== Protein levels in transdifferentiated human BLaER1 cells, wild type and RNASE6 knockout, and THP-1 monocytic cells (1 to 234 of 468) ==

BLaER1 is a human B-cell leukemia line carrying an inducible C/EBPα fusion. Treatment with β-estradiol plus IL-3 and M-CSF converts it into monocyte-like cells, which the study used as a model for sensing of bacterial RNA by the endolysosomal receptor TLR8. RNase 6, an RNase A family enzyme abundant in monocytes, was removed from BLaER1 by CRISPR-Cas9 to test its role in cutting bacterial RNA into TLR8-activating fragments. Undifferentiated THP-1, a human acute monocytic leukemia line, was profiled alongside for comparison.

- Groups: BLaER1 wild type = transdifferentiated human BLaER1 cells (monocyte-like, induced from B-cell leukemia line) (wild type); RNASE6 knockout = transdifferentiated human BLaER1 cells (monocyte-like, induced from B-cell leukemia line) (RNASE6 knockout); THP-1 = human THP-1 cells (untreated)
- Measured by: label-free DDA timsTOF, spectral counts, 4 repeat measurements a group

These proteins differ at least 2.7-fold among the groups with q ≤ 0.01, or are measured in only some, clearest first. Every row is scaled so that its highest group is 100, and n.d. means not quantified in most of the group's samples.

- FN1 [P02751]	BLaER1 wild type = 100, RNASE6 knockout = 88, THP-1 = 3
- HIP1 [O00291]	BLaER1 wild type = 100, RNASE6 knockout = 88, THP-1 = 2
- FLNA [P21333]	BLaER1 wild type = 100, RNASE6 knockout = 99, THP-1 = 4
- CHD1L [Q86WJ1]	BLaER1 wild type = 5, RNASE6 knockout = 5, THP-1 = 100
- CES1 [P23141]	BLaER1 wild type = 2, RNASE6 knockout = 2, THP-1 = 100
- MDN1 [Q9NU22]	BLaER1 wild type = 2, RNASE6 knockout = 5, THP-1 = 100
- IQGAP2 [Q13576]	BLaER1 wild type = 100, RNASE6 knockout = 93, THP-1 = 7
- SUN1 [O94901]	BLaER1 wild type = 100, RNASE6 knockout = 99, THP-1 = 8
- DDX60L [Q5H9U9]	BLaER1 wild type = 6, RNASE6 knockout = 6, THP-1 = 100
- RLF [Q13129]	BLaER1 wild type = 3, RNASE6 knockout = 5, THP-1 = 100
- SERPINB9 [P50453]	BLaER1 wild type = 90, RNASE6 knockout = 100, THP-1 = 9
- MACROH2A2 [Q9P0M6]	BLaER1 wild type = 83, RNASE6 knockout = 100, THP-1 = 6
- CCDC88A [Q3V6T2]	BLaER1 wild type = 100, RNASE6 knockout = 95, THP-1 = 8
- FMNL2 [Q96PY5]	BLaER1 wild type = 100, RNASE6 knockout = 100, THP-1 = 6
- PHIP [Q8WWQ0]	BLaER1 wild type = 7, RNASE6 knockout = 11, THP-1 = 100
- MAP1B [P46821]	BLaER1 wild type = 52, RNASE6 knockout = 100, THP-1 = 5
- DAB2 [P98082]	BLaER1 wild type = 93, RNASE6 knockout = 100, THP-1 = 6
- ALOX5 [P09917]	BLaER1 wild type = 100, RNASE6 knockout = 92, THP-1 = 7
- GIMAP1 [Q8WWP7]	BLaER1 wild type = 100, RNASE6 knockout = 79, THP-1 = 9
- FANCI [Q9NVI1]	BLaER1 wild type = n.d., RNASE6 knockout = 4, THP-1 = 100
- RASAL3 [Q86YV0]	BLaER1 wild type = 100, RNASE6 knockout = 98, THP-1 = 10
- OGFRL1 [Q5TC84]	BLaER1 wild type = 100, RNASE6 knockout = 97, THP-1 = 7
- TDRD7 [Q8NHU6]	BLaER1 wild type = 6, RNASE6 knockout = 6, THP-1 = 100
- HK3 [P52790]	BLaER1 wild type = 100, RNASE6 knockout = 85, THP-1 = 11
- TOP2A [P11388]	BLaER1 wild type = 8, RNASE6 knockout = 13, THP-1 = 100
- DENND4A [Q7Z401]	BLaER1 wild type = 7, RNASE6 knockout = 7, THP-1 = 100
- PLIN2 [Q99541]	BLaER1 wild type = 92, RNASE6 knockout = 100, THP-1 = 6
- MCM5 [P33992]	BLaER1 wild type = 12, RNASE6 knockout = 11, THP-1 = 100
- SLC27A1 [Q6PCB7]	BLaER1 wild type = 92, RNASE6 knockout = 100, THP-1 = 8
- PRIM2 [P49643]	BLaER1 wild type = 7, RNASE6 knockout = 7, THP-1 = 100
- CYBB [P04839]	BLaER1 wild type = 100, RNASE6 knockout = 97, THP-1 = 9
- PAPSS1 [O43252]	BLaER1 wild type = 100, RNASE6 knockout = 89, THP-1 = 8
- PTPRE [P23469]	BLaER1 wild type = 99, RNASE6 knockout = 100, THP-1 = 9
- KIF13B [Q9NQT8]	BLaER1 wild type = 89, RNASE6 knockout = 100, THP-1 = 15
- PRIM1 [P49642]	BLaER1 wild type = 9, RNASE6 knockout = 8, THP-1 = 100
- KIF2C [Q99661]	BLaER1 wild type = 12, RNASE6 knockout = 6, THP-1 = 100
- DPYD [Q12882]	BLaER1 wild type = 98, RNASE6 knockout = 100, THP-1 = 13
- HK2 [P52789]	BLaER1 wild type = 100, RNASE6 knockout = 94, THP-1 = 16
- ATP2B1 [P20020]	BLaER1 wild type = 97, RNASE6 knockout = 100, THP-1 = 12
- CD38 [P28907]	BLaER1 wild type = 10, RNASE6 knockout = 20, THP-1 = 100
- DMXL2 [Q8TDJ6]	BLaER1 wild type = 100, RNASE6 knockout = 86, THP-1 = 9
- RIN3 [Q8TB24]	BLaER1 wild type = 100, RNASE6 knockout = 91, THP-1 = 11
- HNRNPLL [Q8WVV9]	BLaER1 wild type = 6, RNASE6 knockout = 34, THP-1 = 100
- F13A1 [P00488]	BLaER1 wild type = 100, RNASE6 knockout = 93, THP-1 = 14
- MX1 [P20591]	BLaER1 wild type = 27, RNASE6 knockout = 100, THP-1 = 13
- MCM4 [P33991]	BLaER1 wild type = 8, RNASE6 knockout = 11, THP-1 = 100
- IFI16 [Q16666]	BLaER1 wild type = 97, RNASE6 knockout = 100, THP-1 = 12
- RIPOR1 [Q6ZS17]	BLaER1 wild type = 85, RNASE6 knockout = 100, THP-1 = 10
- CAMK1 [Q14012]	BLaER1 wild type = 9, RNASE6 knockout = 12, THP-1 = 100
- SDSL [Q96GA7]	BLaER1 wild type = 8, RNASE6 knockout = 8, THP-1 = 100
- RASA2 [Q15283]	BLaER1 wild type = 83, RNASE6 knockout = 100, THP-1 = 13
- MCM3 [P25205]	BLaER1 wild type = 10, RNASE6 knockout = 18, THP-1 = 100
- FLOT1 [O75955]	BLaER1 wild type = 99, RNASE6 knockout = 100, THP-1 = 11
- NVL [O15381]	BLaER1 wild type = 8, RNASE6 knockout = 11, THP-1 = 100
- KNTC1 [P50748]	BLaER1 wild type = 7, RNASE6 knockout = 5, THP-1 = 100
- NHSL2 [Q5HYW2]	BLaER1 wild type = 100, RNASE6 knockout = 95, THP-1 = 9
- RIPK1 [Q13546]	BLaER1 wild type = 81, RNASE6 knockout = 100, THP-1 = 9
- DIP2B [Q9P265]	BLaER1 wild type = 79, RNASE6 knockout = 100, THP-1 = 9
- ERMP1 [Q7Z2K6]	BLaER1 wild type = 7, RNASE6 knockout = 7, THP-1 = 100
- ARRB2 [P32121]	BLaER1 wild type = 100, RNASE6 knockout = 97, THP-1 = 17
- TFCP2 [Q12800]	BLaER1 wild type = 11, RNASE6 knockout = 11, THP-1 = 100
- KIF15 [Q9NS87]	BLaER1 wild type = 8, RNASE6 knockout = 10, THP-1 = 100
- SLC4A7 [Q9Y6M7]	BLaER1 wild type = 87, RNASE6 knockout = 100, THP-1 = 7
- THEMIS2 [Q5TEJ8]	BLaER1 wild type = 100, RNASE6 knockout = 87, THP-1 = 16
- KIF22 [Q14807]	BLaER1 wild type = 10, RNASE6 knockout = 7, THP-1 = 100
- AK1 [P00568]	BLaER1 wild type = 9, RNASE6 knockout = 9, THP-1 = 100
- CPVL [Q9H3G5]	BLaER1 wild type = 11, RNASE6 knockout = 11, THP-1 = 100
- PLK1 [P53350]	BLaER1 wild type = 11, RNASE6 knockout = 11, THP-1 = 100
- FGR [P09769]	BLaER1 wild type = 100, RNASE6 knockout = 94, THP-1 = 10
- CENPF [P49454]	BLaER1 wild type = 6, RNASE6 knockout = n.d., THP-1 = 100
- CTSB [P07858]	BLaER1 wild type = 99, RNASE6 knockout = 100, THP-1 = 20
- AKAP1 [Q92667]	BLaER1 wild type = 10, RNASE6 knockout = 19, THP-1 = 100
- TUT7 [Q5VYS8]	BLaER1 wild type = 100, RNASE6 knockout = 87, THP-1 = 15
- ITPR2 [Q14571]	BLaER1 wild type = 88, RNASE6 knockout = 100, THP-1 = 10
- ATAD2 [Q6PL18]	BLaER1 wild type = 10, RNASE6 knockout = 10, THP-1 = 100
- PC [P11498]	BLaER1 wild type = 100, RNASE6 knockout = 97, THP-1 = 8
- FTH1 [P02794]	BLaER1 wild type = 100, RNASE6 knockout = 94, THP-1 = 9
- RIF1 [Q5UIP0]	BLaER1 wild type = 14, RNASE6 knockout = 20, THP-1 = 100
- MYH10 [P35580]	BLaER1 wild type = 78, RNASE6 knockout = 100, THP-1 = 8
- CYFIP2 [Q96F07]	BLaER1 wild type = 90, RNASE6 knockout = 100, THP-1 = 11
- CNN2 [Q99439]	BLaER1 wild type = 12, RNASE6 knockout = 12, THP-1 = 100
- AGTPBP1 [Q9UPW5]	BLaER1 wild type = 100, RNASE6 knockout = 81, THP-1 = 11
- DENND4C [Q5VZ89]	BLaER1 wild type = 86, RNASE6 knockout = 100, THP-1 = 6
- RNF213 [Q63HN8]	BLaER1 wild type = 100, RNASE6 knockout = 87, THP-1 = 17
- MCM6 [Q14566]	BLaER1 wild type = 20, RNASE6 knockout = 22, THP-1 = 100
- KDM4A [O75164]	BLaER1 wild type = 8, RNASE6 knockout = n.d., THP-1 = 100
- MKI67 [P46013]	BLaER1 wild type = 19, RNASE6 knockout = 20, THP-1 = 100
- PFKM [P08237]	BLaER1 wild type = 99, RNASE6 knockout = 100, THP-1 = 8
- SUGP2 [Q8IX01]	BLaER1 wild type = 40, RNASE6 knockout = 9, THP-1 = 100
- CYTH1 [Q15438]	BLaER1 wild type = 100, RNASE6 knockout = 99, THP-1 = 11
- ADAM9 [Q13443]	BLaER1 wild type = 100, RNASE6 knockout = 94, THP-1 = 15
- MCM2 [P49736]	BLaER1 wild type = 20, RNASE6 knockout = 21, THP-1 = 100
- IPO8 [O15397]	BLaER1 wild type = 12, RNASE6 knockout = 12, THP-1 = 100
- IL16 [Q14005]	BLaER1 wild type = 100, RNASE6 knockout = 97, THP-1 = 13
- PDIA5 [Q14554]	BLaER1 wild type = 11, RNASE6 knockout = 16, THP-1 = 100
- ORC3 [Q9UBD5]	BLaER1 wild type = 9, RNASE6 knockout = 9, THP-1 = 100
- NUSAP1 [Q9BXS6]	BLaER1 wild type = 9, RNASE6 knockout = 9, THP-1 = 100
- TK1 [P04183]	BLaER1 wild type = 8, RNASE6 knockout = 8, THP-1 = 100
- CA2 [P00918]	BLaER1 wild type = 5, RNASE6 knockout = 16, THP-1 = 100
- BIN1 [O00499]	BLaER1 wild type = 97, RNASE6 knockout = 100, THP-1 = 13
- WDHD1 [O75717]	BLaER1 wild type = 13, RNASE6 knockout = 11, THP-1 = 100
- AKAP11 [Q9UKA4]	BLaER1 wild type = 87, RNASE6 knockout = 100, THP-1 = 9
- NFKB2 [Q00653]	BLaER1 wild type = 100, RNASE6 knockout = 97, THP-1 = 9
- SLC38A10 [Q9HBR0]	BLaER1 wild type = 11, RNASE6 knockout = 22, THP-1 = 100
- EDEM3 [Q9BZQ6]	BLaER1 wild type = 22, RNASE6 knockout = 9, THP-1 = 100
- MCM7 [P33993]	BLaER1 wild type = 16, RNASE6 knockout = 20, THP-1 = 100
- NCF1 [P14598]	BLaER1 wild type = 100, RNASE6 knockout = 92, THP-1 = 21
- SYNE3 [Q6ZMZ3]	BLaER1 wild type = 89, RNASE6 knockout = 100, THP-1 = 23
- MSH2 [P43246]	BLaER1 wild type = 10, RNASE6 knockout = 12, THP-1 = 100
- SEC23A [Q15436]	BLaER1 wild type = 100, RNASE6 knockout = 97, THP-1 = 22
- ANLN [Q9NQW6]	BLaER1 wild type = n.d., RNASE6 knockout = 9, THP-1 = 100
- NIN [Q8N4C6]	BLaER1 wild type = 100, RNASE6 knockout = 81, THP-1 = 10
- WDFY3 [Q8IZQ1]	BLaER1 wild type = 100, RNASE6 knockout = 92, THP-1 = 16
- TRIM26 [Q12899]	BLaER1 wild type = 97, RNASE6 knockout = 100, THP-1 = 10
- P0DN79	BLaER1 wild type = 11, RNASE6 knockout = 8, THP-1 = 100
- ASAH1 [Q13510]	BLaER1 wild type = 100, RNASE6 knockout = 95, THP-1 = 20
- ASAP1 [Q9ULH1]	BLaER1 wild type = 100, RNASE6 knockout = 96, THP-1 = 23
- NAIP [Q13075]	BLaER1 wild type = 100, RNASE6 knockout = 96, THP-1 = 21
- ACSL1 [P33121]	BLaER1 wild type = 100, RNASE6 knockout = 87, THP-1 = 24
- ADD3 [Q9UEY8]	BLaER1 wild type = 98, RNASE6 knockout = 100, THP-1 = 11
- TYMS [P04818]	BLaER1 wild type = 18, RNASE6 knockout = 17, THP-1 = 100
- KIAA0930 [Q6ICG6]	BLaER1 wild type = 27, RNASE6 knockout = 11, THP-1 = 100
- RNGTT [O60942]	BLaER1 wild type = 10, RNASE6 knockout = 24, THP-1 = 100
- OGFOD1 [Q8N543]	BLaER1 wild type = 10, RNASE6 knockout = 10, THP-1 = 100
- REPS1 [Q96D71]	BLaER1 wild type = 9, RNASE6 knockout = 26, THP-1 = 100
- DNAJC13 [O75165]	BLaER1 wild type = 100, RNASE6 knockout = 97, THP-1 = 32
- HAUS6 [Q7Z4H7]	BLaER1 wild type = 11, RNASE6 knockout = 11, THP-1 = 100
- MSH3 [P20585]	BLaER1 wild type = 12, RNASE6 knockout = 12, THP-1 = 100
- NCF2 [P19878]	BLaER1 wild type = 100, RNASE6 knockout = 93, THP-1 = 25
- PPP2R1B [P30154]	BLaER1 wild type = 8, RNASE6 knockout = 15, THP-1 = 100
- EZH2 [Q15910]	BLaER1 wild type = 12, RNASE6 knockout = n.d., THP-1 = 100
- TLR2 [O60603]	BLaER1 wild type = 10, RNASE6 knockout = n.d., THP-1 = 100
- ARHGAP26 [Q9UNA1]	BLaER1 wild type = 100, RNASE6 knockout = 95, THP-1 = 12
- SGK3 [Q96BR1]	BLaER1 wild type = 12, RNASE6 knockout = 12, THP-1 = 100
- RFTN1 [Q14699]	BLaER1 wild type = 95, RNASE6 knockout = 100, THP-1 = 21
- PARP9 [Q8IXQ6]	BLaER1 wild type = 100, RNASE6 knockout = 80, THP-1 = 10
- CLEC11A [Q9Y240]	BLaER1 wild type = n.d., RNASE6 knockout = 12, THP-1 = 100
- ITPR1 [Q14643]	BLaER1 wild type = 18, RNASE6 knockout = 29, THP-1 = 100
- ITGAX [P20702]	BLaER1 wild type = 100, RNASE6 knockout = 91, THP-1 = 11
- WDR91 [A4D1P6]	BLaER1 wild type = 17, RNASE6 knockout = 16, THP-1 = 100
- RCSD1 [Q6JBY9]	BLaER1 wild type = 100, RNASE6 knockout = 100, THP-1 = 25
- LRIF1 [Q5T3J3]	BLaER1 wild type = n.d., RNASE6 knockout = 11, THP-1 = 100
- FMNL1 [O95466]	BLaER1 wild type = 100, RNASE6 knockout = 98, THP-1 = 25
- TTC4 [O95801]	BLaER1 wild type = 11, RNASE6 knockout = 23, THP-1 = 100
- POLA2 [Q14181]	BLaER1 wild type = 12, RNASE6 knockout = 17, THP-1 = 100
- DNMT1 [P26358]	BLaER1 wild type = 28, RNASE6 knockout = 38, THP-1 = 100
- SLC12A6 [Q9UHW9]	BLaER1 wild type = 89, RNASE6 knockout = 100, THP-1 = 11
- PLEC [Q15149]	BLaER1 wild type = 100, RNASE6 knockout = 97, THP-1 = 34
- NDE1 [Q9NXR1]	BLaER1 wild type = 100, RNASE6 knockout = 89, THP-1 = 13
- VPS36 [Q86VN1]	BLaER1 wild type = 11, RNASE6 knockout = 21, THP-1 = 100
- KIF4A [O95239]	BLaER1 wild type = 9, RNASE6 knockout = 10, THP-1 = 100
- TBXAS1 [P24557]	BLaER1 wild type = 87, RNASE6 knockout = 100, THP-1 = 13
- NIBAN2 [Q96TA1]	BLaER1 wild type = 100, RNASE6 knockout = 94, THP-1 = 31
- FHL1 [Q13642]	BLaER1 wild type = 99, RNASE6 knockout = 100, THP-1 = 16
- ARID3A [Q99856]	BLaER1 wild type = 10, RNASE6 knockout = 17, THP-1 = 100
- MOV10 [Q9HCE1]	BLaER1 wild type = 35, RNASE6 knockout = 19, THP-1 = 100
- ERGIC1 [Q969X5]	BLaER1 wild type = 97, RNASE6 knockout = 100, THP-1 = 14
- IFIT3 [O14879]	BLaER1 wild type = 100, RNASE6 knockout = 90, THP-1 = 13
- KIFC1 [Q9BW19]	BLaER1 wild type = 18, RNASE6 knockout = 20, THP-1 = 100
- ITGAM [P11215]	BLaER1 wild type = 100, RNASE6 knockout = 85, THP-1 = 13
- LYST [Q99698]	BLaER1 wild type = 25, RNASE6 knockout = 20, THP-1 = 100
- EHMT2 [Q96KQ7]	BLaER1 wild type = 10, RNASE6 knockout = 13, THP-1 = 100
- MACF1 [Q9UPN3]	BLaER1 wild type = 100, RNASE6 knockout = 96, THP-1 = 30
- LACTB [P83111]	BLaER1 wild type = 95, RNASE6 knockout = 100, THP-1 = 22
- TRIP13 [Q15645]	BLaER1 wild type = 12, RNASE6 knockout = n.d., THP-1 = 100
- ARHGAP18 [Q8N392]	BLaER1 wild type = 100, RNASE6 knockout = 96, THP-1 = 30
- ARMT1 [Q9H993]	BLaER1 wild type = 100, RNASE6 knockout = 94, THP-1 = 30
- MAP2K3 [P46734]	BLaER1 wild type = 100, RNASE6 knockout = 87, THP-1 = 25
- PXN [P49023]	BLaER1 wild type = 100, RNASE6 knockout = 99, THP-1 = 28
- PLEKHO2 [Q8TD55]	BLaER1 wild type = 100, RNASE6 knockout = 93, THP-1 = 26
- TRPV2 [Q9Y5S1]	BLaER1 wild type = 100, RNASE6 knockout = 81, THP-1 = 16
- KCTD12 [Q96CX2]	BLaER1 wild type = 100, RNASE6 knockout = 96, THP-1 = 25
- ASPH [Q12797]	BLaER1 wild type = 89, RNASE6 knockout = 100, THP-1 = 26
- SMC4 [Q9NTJ3]	BLaER1 wild type = 33, RNASE6 knockout = 30, THP-1 = 100
- MTR [Q99707]	BLaER1 wild type = 19, RNASE6 knockout = 13, THP-1 = 100
- FAR1 [Q8WVX9]	BLaER1 wild type = 27, RNASE6 knockout = 15, THP-1 = 100
- JMJD1C [Q15652]	BLaER1 wild type = 19, RNASE6 knockout = 23, THP-1 = 100
- S100A8 [P05109]	BLaER1 wild type = 100, RNASE6 knockout = 84, THP-1 = 23
- MEF2D [Q14814]	BLaER1 wild type = 21, RNASE6 knockout = 21, THP-1 = 100
- CLIP1 [P30622]	BLaER1 wild type = 100, RNASE6 knockout = 94, THP-1 = 11
- POLD1 [P28340]	BLaER1 wild type = 27, RNASE6 knockout = 27, THP-1 = 100
- UBR7 [Q8N806]	BLaER1 wild type = 11, RNASE6 knockout = 15, THP-1 = 100
- DBN1 [Q16643]	BLaER1 wild type = 100, RNASE6 knockout = 98, THP-1 = 30
- FDXR [P22570]	BLaER1 wild type = 99, RNASE6 knockout = 100, THP-1 = 28
- SRC [P12931]	BLaER1 wild type = 100, RNASE6 knockout = 81, THP-1 = 23
- TRIM24 [O15164]	BLaER1 wild type = 14, RNASE6 knockout = 14, THP-1 = 100
- KIF11 [P52732]	BLaER1 wild type = 8, RNASE6 knockout = 17, THP-1 = 100
- MAP2K4 [P45985]	BLaER1 wild type = 100, RNASE6 knockout = 100, THP-1 = 20
- SGPL1 [O95470]	BLaER1 wild type = 78, RNASE6 knockout = 100, THP-1 = 15
- SIRPA [P78324]	BLaER1 wild type = 89, RNASE6 knockout = 100, THP-1 = 24
- GNPAT [O15228]	BLaER1 wild type = 31, RNASE6 knockout = 25, THP-1 = 100
- PPIE [Q9UNP9]	BLaER1 wild type = 31, RNASE6 knockout = 31, THP-1 = 100
- TOM1 [O60784]	BLaER1 wild type = 100, RNASE6 knockout = 89, THP-1 = 30
- TCIRG1 [Q13488]	BLaER1 wild type = 40, RNASE6 knockout = 23, THP-1 = 100
- RRM1 [P23921]	BLaER1 wild type = 33, RNASE6 knockout = 32, THP-1 = 100
- ASPSCR1 [Q9BZE9]	BLaER1 wild type = 20, RNASE6 knockout = 27, THP-1 = 100
- RBM34 [P42696]	BLaER1 wild type = 23, RNASE6 knockout = 22, THP-1 = 100
- AARS2 [Q5JTZ9]	BLaER1 wild type = 14, RNASE6 knockout = 18, THP-1 = 100
- TRIM27 [P14373]	BLaER1 wild type = 100, RNASE6 knockout = 94, THP-1 = 16
- H6PD [O95479]	BLaER1 wild type = 20, RNASE6 knockout = 32, THP-1 = 100
- ARNT [P27540]	BLaER1 wild type = 23, RNASE6 knockout = 23, THP-1 = 100
- TIGAR [Q9NQ88]	BLaER1 wild type = 100, RNASE6 knockout = 82, THP-1 = 29
- ZMYM3 [Q14202]	BLaER1 wild type = 22, RNASE6 knockout = 30, THP-1 = 100
- RASA1 [P20936]	BLaER1 wild type = 76, RNASE6 knockout = 100, THP-1 = 22
- PAG1 [Q9NWQ8]	BLaER1 wild type = 96, RNASE6 knockout = 100, THP-1 = 29
- SSH3 [Q8TE77]	BLaER1 wild type = 24, RNASE6 knockout = 24, THP-1 = 100
- BAZ1A [Q9NRL2]	BLaER1 wild type = 34, RNASE6 knockout = 27, THP-1 = 100
- MYOF [Q9NZM1]	BLaER1 wild type = 15, RNASE6 knockout = 100, THP-1 = 55
- CC2D1B [Q5T0F9]	BLaER1 wild type = 21, RNASE6 knockout = 30, THP-1 = 100
- SMC2 [O95347]	BLaER1 wild type = 34, RNASE6 knockout = 40, THP-1 = 100
- VPS41 [P49754]	BLaER1 wild type = 100, RNASE6 knockout = 79, THP-1 = 22
- OTULINL [Q9NUU6]	BLaER1 wild type = 26, RNASE6 knockout = 39, THP-1 = 100
- NT5DC2 [Q9H857]	BLaER1 wild type = 100, RNASE6 knockout = 93, THP-1 = 31
- PITPNA [Q00169]	BLaER1 wild type = 93, RNASE6 knockout = 100, THP-1 = 26
- DOCK11 [Q5JSL3]	BLaER1 wild type = 100, RNASE6 knockout = 100, THP-1 = 36
- RAB44 [Q7Z6P3]	BLaER1 wild type = 27, RNASE6 knockout = 30, THP-1 = 100
- NAGK [Q9UJ70]	BLaER1 wild type = 99, RNASE6 knockout = 100, THP-1 = 32
- GRK6 [P43250]	BLaER1 wild type = 92, RNASE6 knockout = 100, THP-1 = 28
- DICER1 [Q9UPY3]	BLaER1 wild type = 100, RNASE6 knockout = 82, THP-1 = 31
- MYO1C [O00159]	BLaER1 wild type = 100, RNASE6 knockout = 98, THP-1 = 34
- ANKRD44 [Q8N8A2]	BLaER1 wild type = 99, RNASE6 knockout = 100, THP-1 = 37
- SLC44A1 [Q8WWI5]	BLaER1 wild type = 24, RNASE6 knockout = 17, THP-1 = 100
- KTI12 [Q96EK9]	BLaER1 wild type = 21, RNASE6 knockout = 30, THP-1 = 100
- NTPCR [Q9BSD7]	BLaER1 wild type = 27, RNASE6 knockout = 16, THP-1 = 100
- ANAPC7 [Q9UJX3]	BLaER1 wild type = 28, RNASE6 knockout = 44, THP-1 = 100
- HTATIP2 [Q9BUP3]	BLaER1 wild type = 19, RNASE6 knockout = 28, THP-1 = 100
- PSTPIP1 [O43586]	BLaER1 wild type = 100, RNASE6 knockout = 93, THP-1 = 28
- EMILIN2 [Q9BXX0]	BLaER1 wild type = 100, RNASE6 knockout = 37, THP-1 = 12
- CRYZ [Q08257]	BLaER1 wild type = 96, RNASE6 knockout = 100, THP-1 = 24
- CERT1 [Q9Y5P4]	BLaER1 wild type = 100, RNASE6 knockout = 89, THP-1 = 28
- SQLE [Q14534]	BLaER1 wild type = 100, RNASE6 knockout = 85, THP-1 = 21
- LUZP1 [Q86V48]	BLaER1 wild type = 78, RNASE6 knockout = 100, THP-1 = 28
- GK [P32189]	BLaER1 wild type = 100, RNASE6 knockout = 84, THP-1 = 34
- ACOT2 [P49753]	BLaER1 wild type = 35, RNASE6 knockout = n.d., THP-1 = 100

Rows highest in THP-1 include DNA replication and cell-cycle proteins such as TOP2A, MCM5, PRIM2, FANCI and HMMR, in keeping with THP-1 dividing while transdifferentiated BLaER1 cells largely stop. Rows highest in BLaER1 include myeloid effector and receptor proteins such as NADPH oxidase 2 (CYBB), ALOX5, hexokinase-3 and LILRB3, the last of which was not detected in THP-1. Wild-type and knockout BLaER1 track closely. The four replicates per group are technical repeats of one cell population, not independent biological samples, and the levels come from spectral counts.